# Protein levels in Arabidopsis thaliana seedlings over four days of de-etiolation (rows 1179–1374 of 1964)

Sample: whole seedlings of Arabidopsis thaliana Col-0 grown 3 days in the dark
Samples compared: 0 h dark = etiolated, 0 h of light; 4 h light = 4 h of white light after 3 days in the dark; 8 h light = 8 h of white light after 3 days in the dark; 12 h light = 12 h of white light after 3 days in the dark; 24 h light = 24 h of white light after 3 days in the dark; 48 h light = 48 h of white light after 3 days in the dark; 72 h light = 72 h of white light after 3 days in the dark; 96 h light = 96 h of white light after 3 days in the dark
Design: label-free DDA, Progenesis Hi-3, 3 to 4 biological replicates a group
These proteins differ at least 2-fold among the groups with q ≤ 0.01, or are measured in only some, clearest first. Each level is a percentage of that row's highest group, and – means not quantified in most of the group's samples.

| Gene | Protein name | 0 h dark | 4 h light | 8 h light | 12 h light | 24 h light | 48 h light | 72 h light | 96 h light |
| --- | --- | --- | --- | --- | --- | --- | --- | --- | --- |
| SCL30A | Serine/arginine-rich SC35-like splicing factor SCL30A | 39 | 36 | 35 | 55 | 60 | 94 | 100 | 85 |
| CPRD49 | GDSL esterase/lipase CPRD49 | 100 | 90 | 90 | 86 | 75 | 67 | 50 | 46 |
| RKL1 | Probable inactive receptor kinase At1g48480 | 46 | 39 | 33 | 29 | 51 | 66 | 100 | 63 |
| PK | Pyridoxal kinase | 48 | 54 | 56 | 53 | 66 | 82 | 100 | 99 |
| CEP3 | KDEL-tailed cysteine endopeptidase CEP3 | 31 | 45 | 81 | 99 | 100 | 85 | 99 | 71 |
| GAPCP1 | Glyceraldehyde-3-phosphate dehydrogenase GAPCP1, chloroplastic | 100 | 87 | 91 | 82 | 60 | 68 | 54 | 48 |
| SBT1.7 | Subtilisin-like protease SBT1.7 | 97 | 84 | 100 | 85 | 77 | 68 | 56 | 44 |
| ESM1 | GDSL esterase/lipase ESM1 | 49 | 45 | 61 | 58 | 76 | 95 | 92 | 100 |
| TS1/TS2 | Threonine synthase 1, chloroplastic | 56 | 48 | 56 | 56 | 74 | 92 | 100 | 94 |
| AAE15 | Long-chain-fatty-acid--[acyl-carrier-protein] ligase AEE15, chloroplastic | 29 | 35 | 42 | 35 | 52 | 69 | 91 | 100 |
| At5g19540 | Thermosome subunit gamma | 36 | 37 | 34 | 20 | 49 | 81 | 99 | 100 |
| OEP61 | Outer envelope protein 61 | 100 | 84 | 87 | 82 | 60 | 45 | 41 | 47 |
| MVP1 | Inactive GDSL esterase/lipase-like protein 25 | 90 | 94 | 99 | 89 | 100 | 81 | 62 | 47 |
| GLYR2 | Glyoxylate/succinic semialdehyde reductase 2, chloroplastic | 29 | 36 | 49 | 44 | 79 | 100 | 84 | 76 |
| RPN9A | 26S proteasome non-ATPase regulatory subunit 13 homolog A | 100 | 97 | 81 | 74 | 65 | 63 | 50 | 38 |
| ATG18H | Autophagy-related protein 18h | 100 | 95 | 98 | 97 | 52 | 49 | 18 | 24 |
| ASA1 | Anthranilate synthase alpha subunit 1, chloroplastic | 24 | 26 | 39 | 30 | 41 | 58 | 91 | 100 |
| EMB2731 | ER membrane protein complex subunit 8/9 homolog | 87 | 79 | 100 | 99 | 43 | 35 | 27 | 32 |
| PFP-ALPHA2 | Pyrophosphate--fructose 6-phosphate 1-phosphotransferase subunit alpha 2 | 57 | 57 | 45 | 48 | 43 | 54 | 83 | 100 |
| At3g46100 | Histidine--tRNA ligase, chloroplastic/mitochondrial | 45 | 40 | 30 | 36 | 65 | 72 | 82 | 100 |
| At3g63540 | Thylakoid lumenal 19 kDa protein, chloroplastic | 39 | 39 | 38 | 44 | 66 | 100 | 88 | 78 |
| At3g49140 | Uncharacterized protein At3g49140 | 24 | 24 | 32 | 47 | 87 | 40 | 100 | 73 |
| At1g04290 | (thale cress) hypothetical protein | 100 | 92 | 74 | 85 | 56 | 16 | 34 | 32 |
| AT4G10750.1 |  | 40 | 38 | 47 | 49 | 60 | 79 | 100 | 95 |
| At3g07090 | AT3G07090 protein | 84 | 79 | 95 | 100 | 58 | 48 | 51 | 29 |
| At3g15980 | Coatomer subunit beta'-3 | 49 | 88 | 67 | 100 | 31 | 34 | 17 | 25 |
| AT5G17710.1 |  | 47 | 51 | 61 | 56 | 85 | 90 | 98 | 100 |
| CP1 | Calcium-binding protein CP1 | 27 | 72 | 90 | 69 | 71 | 100 | 88 | 91 |
| At3g44620 | acid phosphatase | 33 | 37 | 49 | 40 | 73 | 91 | 99 | 100 |
| PFK1/PFK6 | ATP-dependent 6-phosphofructokinase 1 | 50 | 51 | 54 | 52 | 55 | 77 | 94 | 100 |
| MUR3 | Xyloglucan galactosyltransferase MUR3 | 100 | 83 | 87 | 59 | 44 | 35 | 32 | 19 |
| HDT2 | Histone deacetylase HDT2 | 40 | 48 | 53 | 61 | 61 | 100 | 86 | 100 |
| WIN1 | Acetylornithine aminotransferase, chloroplastic/mitochondrial | 34 | 40 | 44 | 43 | 62 | 83 | 90 | 100 |
| At2g47780 | REF/SRPP-like protein At2g47780 | 100 | 69 | 55 | 75 | 44 | 27 | 23 | 14 |
| AMY1 | Alpha-amylase 1 | 34 | 28 | 20 | 22 | 19 | 39 | 100 | 83 |
| GSTU27 | Glutathione S-transferase U27 | 37 | 37 | 35 | 35 | 44 | 59 | 65 | 100 |
| IQD31 | Protein IQ-DOMAIN 31 | 100 | 90 | 84 | 85 | 52 | 35 | 42 | 47 |
| FOLD4 | Bifunctional protein FolD 4, chloroplastic | 45 | 48 | 51 | 58 | 63 | 80 | 89 | 100 |
| GRP3S | Glycine-rich protein 3 short isoform | 100 | 48 | 49 | 48 | 16 | 14 | 23 | 24 |
| MAP65-6 | 65-kDa microtubule-associated protein 6 | 73 | 66 | 68 | 100 | 75 | 38 | 32 | 20 |
| RPS25B | Small ribosomal subunit protein eS25y | 35 | 31 | 41 | 67 | 40 | 49 | 76 | 100 |
| ADH1 | Alcohol dehydrogenase class-P | 89 | 100 | 98 | 88 | 83 | 66 | 57 | 42 |
| IOS1 | LRR receptor-like serine/threonine-protein kinase IOS1 | 94 | 100 | 73 | 71 | 45 | 25 | 17 | 21 |
| RHM2 | Trifunctional UDP-glucose 4,6-dehydratase/UDP-4-keto-6-deoxy-D-glucose 3,5-epimerase/UDP-4-keto-L-rhamnose-reductase RHM2 | 100 | 97 | 73 | 64 | 53 | 49 | 37 | 48 |
| CSD2 | Superoxide dismutase [Cu-Zn] 2, chloroplastic | 96 | 84 | 89 | 91 | 100 | 93 | 63 | 41 |
| UGT73B4 | UDP-glycosyltransferase 73B4 | 91 | 85 | 90 | 100 | 68 | 48 | 56 | 44 |
| SK2 | Shikimate kinase 2, chloroplastic | 20 | 33 | 22 | 38 | 17 | 37 | 100 | 81 |
| At4g37920 | Uncharacterized protein At4g37920 | 79 | 86 | 59 | 53 | 100 | 100 | 23 | 18 |
| GET3B | ATPase GET3B | 38 | 35 | 44 | 48 | 77 | 98 | 95 | 100 |
| PKP1 | Plastidial pyruvate kinase 1, chloroplastic | 48 | 53 | 47 | 57 | 71 | 98 | 98 | 100 |
| WDL4 | Protein WVD2-like 4 | 100 | 83 | 80 | 85 | 64 | 36 | 51 | 44 |
| GNL1 | ARF guanine-nucleotide exchange factor GNL1 | 100 | 44 | 75 | 46 | 46 | 20 | 18 | 21 |
| DWA2 | WD repeat-containing protein DWA2 | 100 | 60 | 65 | 56 | 41 | 33 | 15 | 11 |
| RPP1A | Large ribosomal subunit protein P1w | 44 | 40 | 41 | 43 | 43 | 51 | 99 | 100 |
| MEE23 | Monolignol oxidoreductase AtBBE-like 15 | 100 | 86 | 84 | 78 | 64 | 60 | 46 | 42 |
| RPN9B | 26S proteasome non-ATPase regulatory subunit 13 homolog B | 83 | 100 | 81 | 80 | 69 | 65 | 50 | 42 |
| UGT74D1 | UDP-glycosyltransferase 74D1 | 32 | 44 | 44 | 47 | 79 | 100 | 89 | 88 |
| AGD7 | ADP-ribosylation factor GTPase-activating protein AGD7 | 100 | 81 | 80 | 70 | 48 | 29 | 55 | 35 |
| RPL26A | Large ribosomal subunit protein uL24z | 45 | 56 | 48 | 50 | 61 | 76 | 90 | 100 |
| RAD23D | Ubiquitin receptor RAD23d | 100 | 84 | 99 | 90 | 73 | 54 | 44 | 46 |
| PUMPKIN | Uridylate kinase PUMPKIN, chloroplastic | 38 | 46 | 56 | 63 | 85 | 87 | 85 | 100 |
| CYP83B1 | Cytochrome P450 83B1 | 100 | 76 | 72 | 67 | 37 | 38 | 53 | 59 |
| CLPT1 | ATP-dependent Clp protease ATP-binding subunit CLPT1, chloroplastic | 43 | 42 | 58 | 61 | 95 | 100 | 89 | 87 |
| At4g02340 | soluble epoxide hydrolase | 38 | 42 | 42 | 45 | 65 | 81 | 100 | 96 |
| KAI2 | Probable esterase KAI2 | 17 | 32 | 50 | 80 | 74 | 100 | 80 | 94 |
| LIR1 | Light-regulated protein 1, chloroplastic | 11 | 17 | 24 | 12 | 20 | 26 | 100 | 68 |
| At1g31160 | HINT 2 | 48 | 48 | 52 | 51 | 64 | 74 | 87 | 100 |
| At2g20690 | Riboflavin synthase | 29 | 33 | 42 | 42 | 65 | 100 | 66 | 89 |
| SCPL25 | Serine carboxypeptidase-like 25 | 99 | 89 | 100 | 95 | 91 | 62 | 51 | 39 |
| TIM9 | Mitochondrial import inner membrane translocase subunit TIM9 | 95 | 82 | 100 | 88 | 67 | 61 | 41 | 39 |
| AT3G08670.1 |  | 100 | 71 | 57 | 29 | 25 | 17 | 11 | 10 |
| At4g16180 | Uncharacterized protein | 25 | 25 | 34 | 42 | 60 | 100 | 85 | 76 |
| METK3 | S-adenosylmethionine synthase 3 | 53 | 50 | 48 | 48 | 47 | 62 | 74 | 100 |
| IIL1 | 3-isopropylmalate dehydratase large subunit, chloroplastic | 40 | 50 | 46 | 42 | 46 | 71 | 78 | 100 |
| PORB | Protochlorophyllide reductase B, chloroplastic | 70 | 100 | 40 | 25 | 34 | 47 | 35 | 42 |
| KCS4 | 3-ketoacyl-CoA synthase 4 | 86 | 60 | 96 | 100 | 53 | 10 | 43 | 41 |
| At1g78830 | EP1-like glycoprotein 2 | 32 | 35 | 34 | 53 | 67 | 100 | 65 | 57 |
| At2g24280 | Alpha/beta-Hydrolases superfamily protein | 97 | 100 | 88 | 84 | 69 | 58 | 42 | 37 |
| At3g20920 | Translocation protein SEC62 | 70 | 100 | 96 | 83 | 39 | 36 | 23 | 40 |
| UBP6 | Ubiquitin carboxyl-terminal hydrolase 6 | 100 | 81 | 95 | 97 | 71 | 53 | 47 | 46 |
| KAKU4 | Protein KAKU4 | 90 | 91 | 100 | 84 | 65 | 31 | 53 | 53 |
| At1g09390 | GDSL esterase/lipase At1g09390 | 99 | 85 | 100 | 82 | 63 | 47 | 43 | 38 |
| ADT3/ADT4/ADT5 | Arogenate dehydratase 3, chloroplastic | 20 | 38 | 33 | 48 | 58 | 66 | 63 | 100 |
| ACA9 | Calcium-transporting ATPase 9, plasma membrane-type | 80 | 22 | 15 | 20 | 28 | 100 | 76 | 68 |
| PME2 | Pectinesterase 2 | 100 | 81 | 68 | 57 | 58 | 36 | 35 | 25 |
| STIC2 | Nucleoid-associated protein At2g24020, chloroplastic | 45 | 45 | 61 | 56 | 73 | 93 | 98 | 100 |
| FLA9 | Fasciclin-like arabinogalactan protein 9 | 100 | 79 | 73 | 75 | 65 | 59 | 47 | 43 |
| EGY2 | Probable zinc metalloprotease EGY2, chloroplastic | 17 | 34 | 41 | 43 | 65 | 44 | 100 | 81 |
| At3g13060 | YTH domain-containing family protein | 100 | 94 | 77 | 77 | 64 | 30 | 52 | 56 |
| At5g01650 | Tautomerase/MIF superfamily protein | 34 | 42 | 52 | 46 | 56 | 84 | 100 | 93 |
| TMN12 | Transmembrane 9 superfamily member 12 | 100 | 85 | 81 | 81 | 58 | 34 | 39 | 36 |
| PA200 | Proteasome activator subunit 4 | 100 | 96 | 64 | 80 | 55 | 35 | 27 | 28 |
| At4g23680 | Bet v I/Major latex protein domain-containing protein | 48 | 44 | 53 | 70 | 100 | 98 | 92 | 75 |
| ECI3 | Enoyl-CoA delta isomerase 3 | 100 | 89 | 66 | 68 | 17 | 21 | 12 | 13 |
| HERK1/At5g59700/At4g39110/… | Receptor-like protein kinase HERK 1 | 74 | 74 | 51 | 100 | 62 | 53 | 32 | 31 |
| SGPP | Haloacid dehalogenase-like hydrolase domain-containing protein Sgpp | 25 | 32 | 27 | 41 | 35 | 56 | 67 | 100 |
| At4g03200 | Uncharacterized protein At4g03200 | 31 | 45 | 51 | 51 | 56 | 41 | 76 | 100 |
| JAL35 | Jacalin-related lectin 35 | 48 | 47 | 62 | 70 | 79 | 82 | 77 | 100 |
| HSP17.4A/HSP17.6B | 17.4 kDa class I heat shock protein | 85 | 67 | 100 | 82 | 32 | 26 | 33 | 83 |
| EMB1467 | NADH dehydrogenase [ubiquinone] iron-sulfur protein 1, mitochondrial | 46 | 38 | 38 | 47 | 46 | 63 | 93 | 100 |
| CPFTSY | Cell division protein FtsY homolog, chloroplastic | 39 | 38 | 39 | 35 | 56 | 100 | 74 | 94 |
| PDX13 | Pyridoxal 5'-phosphate synthase subunit PDX1.3 | 48 | 56 | 67 | 76 | 97 | 89 | 100 | 100 |
| TIP2-3 | Aquaporin TIP2-3 | 77 | 100 | 77 | 91 | 92 | 62 | 38 | 37 |
| PUX9 | Plant UBX domain-containing protein 9 | 70 | 57 | 54 | 55 | 86 | 100 | 31 | 16 |
| KDSB | 3-deoxy-manno-octulosonate cytidylyltransferase, mitochondrial | 100 | 79 | 90 | 72 | 58 | 53 | 40 | 42 |
| PURA | Adenylosuccinate synthetase, chloroplastic | 52 | 45 | 55 | 48 | 65 | 86 | 97 | 100 |
| OVA3 | Glutamate--tRNA ligase, chloroplastic/mitochondrial | 33 | 40 | 45 | 31 | 66 | 71 | 90 | 100 |
| PPD2 | PsbP domain-containing protein 2, chloroplastic | 27 | 25 | 41 | 35 | 63 | 82 | 100 | 85 |
| PIP2-3 | Aquaporin PIP2-3 | 66 | 77 | 78 | 100 | 62 | 39 | 38 | 34 |
| PPA6 | Soluble inorganic pyrophosphatase 6, chloroplastic | 38 | 35 | 44 | 44 | 64 | 92 | 87 | 100 |
| COQ3 | Ubiquinone biosynthesis O-methyltransferase, mitochondrial | 87 | 95 | 100 | 86 | 82 | 68 | 52 | 39 |
| EXPB1 | Expansin-B1 | 100 | 48 | 77 | 43 | 30 | 45 | 26 | 25 |
| At1g74320 | Probable choline kinase 2 | 91 | 92 | 100 | 85 | 80 | 62 | 43 | 37 |
| ECA4 | Calcium-transporting ATPase 4, endoplasmic reticulum-type | 98 | 89 | 91 | 100 | 60 | 50 | 36 | 44 |
| RBP47B | Polyadenylate-binding protein RBP47B | 73 | 86 | 100 | 79 | 58 | 36 | 36 | 38 |
| At4g18030 | Probable methyltransferase PMT14 | 88 | 100 | 84 | 86 | 53 | 39 | 60 | 57 |
| At2g21160 | Translocon-associated protein subunit alpha | 100 | 88 | 92 | 82 | 72 | 66 | 49 | 34 |
| At5g50700 | 11-beta-hydroxysteroid dehydrogenase-like | 64 | 50 | 100 | 83 | 30 | 24 | 23 | 22 |
| KIN7C/KIN7L | Kinesin-like protein KIN-7C, mitochondrial | 100 | 78 | 47 | 70 | 57 | 19 | 41 | 28 |
| FBN5 | Fibrillin-5, chloroplastic | 17 | 19 | 35 | 25 | 98 | 94 | 100 | 76 |
| PAO | Pheophorbide a oxygenase, chloroplastic | 28 | 35 | 44 | 40 | 70 | 55 | 100 | 80 |
| VSR7 | Vacuolar-sorting receptor 7 | 75 | 100 | 85 | 86 | 71 | 60 | 38 | 34 |
| SDRA | Short-chain dehydrogenase/reductase SDRA | 100 | 86 | 86 | 80 | 69 | 51 | 42 | 44 |
| G6PD3 | Glucose-6-phosphate 1-dehydrogenase 3, chloroplastic | 37 | 37 | 40 | 29 | 53 | 84 | 100 | 75 |
| At3g14920 | Peptide N-acetyl-beta-D-glucosaminyl asparaginase amidase A N-terminal domain-containing protein | 100 | 95 | 95 | 91 | 95 | 82 | 52 | 38 |
| LACS9 | Long chain acyl-CoA synthetase 9, chloroplastic | 21 | 24 | 24 | 30 | 27 | 32 | 100 | 59 |
| APS3 | ATP-sulfurylase 3, chloroplastic | 26 | 33 | 38 | 38 | 51 | 56 | 73 | 100 |
| CCR4-1 | Carbon catabolite repressor protein 4 homolog 1 | 54 | 64 | 85 | 72 | 62 | 29 | 86 | 100 |
| PSL4 | Glucosidase 2 subunit beta | 100 | 98 | 91 | 86 | 55 | 38 | 43 | 31 |
| RABG2 | Ras-related protein RABG2 | 75 | 100 | 81 | 56 | 73 | 32 | 24 | 49 |
| HCAR | 7-hydroxymethyl chlorophyll a reductase, chloroplastic | 28 | 41 | 49 | 54 | 98 | 100 | 83 | 66 |
| RPT2 | Root phototropism protein 2 | 16 | 42 | 65 | 68 | 85 | 23 | 100 | 78 |
| At1g47840 | Hexokinase-like 1 protein | 100 | 76 | 76 | 75 | 54 | 48 | 31 | 20 |
| NPF2.10 | Protein NRT1/ PTR FAMILY 2.10 | 27 | 33 | 34 | 28 | 54 | 72 | 100 | 99 |
| At1g53420 | Probable LRR receptor-like serine/threonine-protein kinase At1g53420 | 17 | 22 | 34 | 35 | 21 | 38 | 30 | 100 |
| At2g44790 | Uclacyanin-2 | 100 | 95 | 94 | 97 | 86 | 63 | 50 | 43 |
| AT2G37970.1 |  | 45 | 57 | 74 | 74 | 100 | 93 | 84 | 93 |
| At4g29400 | Oxidoreductase/transition metal ion-binding protein (DUF3531) | 32 | 39 | 61 | 79 | 100 | 99 | 57 | 57 |
| RPP2C | Large ribosomal subunit protein P2x | 83 | 100 | 68 | 61 | 58 | 44 | 30 | 23 |
| CTPA2 | Carboxyl-terminal-processing peptidase 2, chloroplastic | 18 | 19 | 35 | 79 | 60 | 100 | 73 | 88 |
| AAE5/AAE8/AAE6 | Probable acyl-activating enzyme 5, peroxisomal | 71 | 100 | 50 | 93 | 78 | 57 | 37 | 28 |
| UGD1 | UDP-glucose 6-dehydrogenase 1 | 100 | 93 | 100 | 91 | 74 | 70 | 52 | 44 |
| At5g14120 | (thale cress) hypothetical protein | 47 | 53 | 39 | 34 | 49 | 100 | 48 | 16 |
| At2g23120 | Expressed protein | 100 | 82 | 65 | 76 | 67 | 26 | 41 | 39 |
| SRK2G/SRK2H | Serine/threonine-protein kinase SRK2G | 100 | 85 | 69 | 58 | 45 | 44 | 41 | 45 |
| DCI1 | Delta(3,5)-Delta(2,4)-dienoyl-CoA isomerase, peroxisomal | 100 | 90 | 87 | 87 | 69 | 42 | 40 | 40 |
| At1g64710 | Alcohol dehydrogenase-like 4 | 43 | 52 | 51 | 57 | 59 | 83 | 84 | 100 |
| RPS10A | Small ribosomal subunit protein eS10z | 36 | 36 | 52 | 52 | 60 | 95 | 100 | 95 |
| AT4G39960.1 |  | 30 | 33 | 46 | 43 | 72 | 100 | 76 | 75 |
| CWINV3 | Beta-fructofuranosidase, insoluble isoenzyme CWINV3 | 54 | 46 | 45 | 42 | 49 | 73 | 100 | 93 |
| ALDH2B7 | Aldehyde dehydrogenase family 2 member B7, mitochondrial | 55 | 66 | 100 | 82 | 45 | 41 | 32 | 32 |
| At2g46140 | Desiccation-related protein At2g46140 | 100 | 84 | 89 | 91 | 99 | 85 | 41 | 38 |
| At1g21680 | DPP6 N-terminal domain-like protein | 55 | 50 | 53 | 48 | 54 | 75 | 95 | 100 |
| AGAL2 | Alpha-galactosidase 2 | 100 | 85 | 76 | 81 | 61 | 84 | 38 | 50 |
| At1g55265 | Uncharacterized protein | 100 | 86 | 82 | 70 | 68 | 76 | 44 | 37 |
| CESA3 | Cellulose synthase A catalytic subunit 3 [UDP-forming] | 88 | 78 | 100 | 88 | 53 | 42 | 44 | 40 |
| At3g45310 | Thiol protease aleurain-like | 96 | 98 | 100 | 93 | 82 | 66 | 48 | 42 |
| UBP1B | Oligouridylate-binding protein 1B | 90 | 100 | 94 | 98 | 76 | 17 | 12 | 17 |
| UGT76C2 | UDP-glycosyltransferase 76C2 | 23 | 29 | 33 | 31 | 53 | 65 | 75 | 100 |
| At4g28740 | LOW PSII ACCUMULATION-like protein | 27 | 29 | 32 | 29 | 35 | 77 | 100 | 85 |
| PRFB1 | Peptide chain release factor PrfB1, chloroplastic | 32 | 50 | 43 | 54 | 78 | 89 | 91 | 100 |
| At3g26085 | CAAX amino terminal protease family protein | 21 | 14 | 22 | 14 | 42 | 73 | 98 | 100 |
| RH50 | DEAD-box ATP-dependent RNA helicase 50 | 55 | 41 | 41 | 49 | 70 | 91 | 100 | 81 |
| UGT75B1 | UDP-glycosyltransferase 75B1 | 40 | 42 | 56 | 54 | 64 | 66 | 100 | 89 |
| AT4G23820.1 |  | 100 | 52 | 63 | 40 | 21 | 13 | 58 | 28 |
| At1g15810 | Small ribosomal subunit protein uS15c | 25 | 29 | 26 | 28 | 29 | 49 | 47 | 100 |
| NFD3 | Small ribosomal subunit protein uS11m | 100 | 89 | 90 | 83 | 64 | 50 | 24 | 56 |
| G6PD5 | Glucose-6-phosphate 1-dehydrogenase 5, cytoplasmic | 29 | 28 | 38 | 49 | 52 | 100 | 83 | 69 |
| PIRL4 | Plant intracellular Ras-group-related LRR protein 4 | 65 | 100 | 83 | 59 | 58 | 39 | 44 | 34 |
| RPL13AA | Large ribosomal subunit protein uL13z | 44 | 66 | 60 | 62 | 70 | 89 | 88 | 100 |
| At1g36050 | Uncharacterized protein At1g36050 | 35 | 69 | 100 | 28 | 48 | 22 | 19 | 26 |
| ALB3 | Inner membrane protein ALBINO3, chloroplastic | 34 | 25 | 27 | 39 | 49 | 66 | 98 | 100 |
| CCOAOMT1 | Caffeoyl-CoA O-methyltransferase 1 | 91 | 86 | 100 | 89 | 70 | 71 | 48 | 34 |
| ABC1K8 | Protein ACTIVITY OF BC1 COMPLEX KINASE 8, chloroplastic | 29 | 25 | 35 | 34 | 48 | 42 | 74 | 100 |
| IMDH3 | 3-isopropylmalate dehydrogenase 3, chloroplastic | 39 | 50 | 66 | 50 | 78 | 100 | 90 | 100 |
| At1g22280 | Probable protein phosphatase 2C 9 | 57 | 45 | 50 | 46 | 50 | 69 | 92 | 100 |
| At2g35040 | MGS-like domain-containing protein | 30 | 34 | 28 | 36 | 47 | 46 | 78 | 100 |
| At1g64390 | Endoglucanase 6 | 100 | 83 | 73 | 40 | 36 | 40 | 29 | 38 |
| CYP20-1 | Peptidyl-prolyl cis-trans isomerase CYP20-1 | 100 | 93 | 99 | 82 | 78 | 58 | 59 | 48 |
| At5g14910 | AT5g14910/F2G14_30 | 46 | 45 | 54 | 57 | 75 | 100 | 85 | 85 |
| STKL1/STKL2 | Transcription factor STKL1 | 86 | 76 | 80 | 100 | 53 | 40 | 27 | 18 |
| LACS7 | Long chain acyl-CoA synthetase 7, peroxisomal | 90 | 91 | 92 | 100 | 86 | 53 | 47 | 41 |
| At3g04780 | PITH domain-containing protein At3g04780 | 97 | 89 | 100 | 96 | 71 | 64 | 49 | 51 |
| CYP57 | Peptidyl-prolyl cis-trans isomerase CYP57 | 91 | 85 | 82 | 100 | 61 | 45 | 41 | 32 |
| PRF1 | Profilin-1 | 100 | 87 | 90 | 76 | 64 | 60 | 53 | 48 |
| At5g14460 | tRNA pseudouridine(55) synthase | 24 | 25 | 36 | 36 | 65 | 75 | 94 | 100 |
| SCD1 | DENN domain and WD repeat-containing protein SCD1 | 89 | 96 | 67 | 100 | 34 | 20 | 26 | 43 |
| CML35 | Probable calcium-binding protein CML35 | 47 | 100 | 91 | 27 | 19 | 33 | 36 | 36 |
| AT3G49800.1 |  | 100 | 67 | 77 | 66 | 38 | 33 | 38 | 46 |
| FDH1 | Formate dehydrogenase, chloroplastic/mitochondrial | 100 | 90 | 93 | 97 | 76 | 50 | 49 | 47 |
| CYS6 | Cysteine proteinase inhibitor 6 | 95 | 100 | 87 | 87 | 75 | 60 | 50 | 42 |
| VPS35A | Vacuolar protein sorting-associated protein 35A | 60 | 100 | 73 | 80 | 75 | 71 | 20 | 31 |
| AT4G30720.1 |  | 43 | 50 | 57 | 54 | 95 | 100 | 85 | 75 |
| AT4G29520.1 |  | 84 | 77 | 100 | 53 | 56 | 36 | 28 | 33 |
| TMK1/TMK2 | Receptor protein kinase TMK1 | 100 | 94 | 93 | 66 | 55 | 36 | 45 | 45 |
| AKR2A | Ankyrin repeat domain-containing protein 2A | 50 | 47 | 53 | 58 | 76 | 87 | 95 | 100 |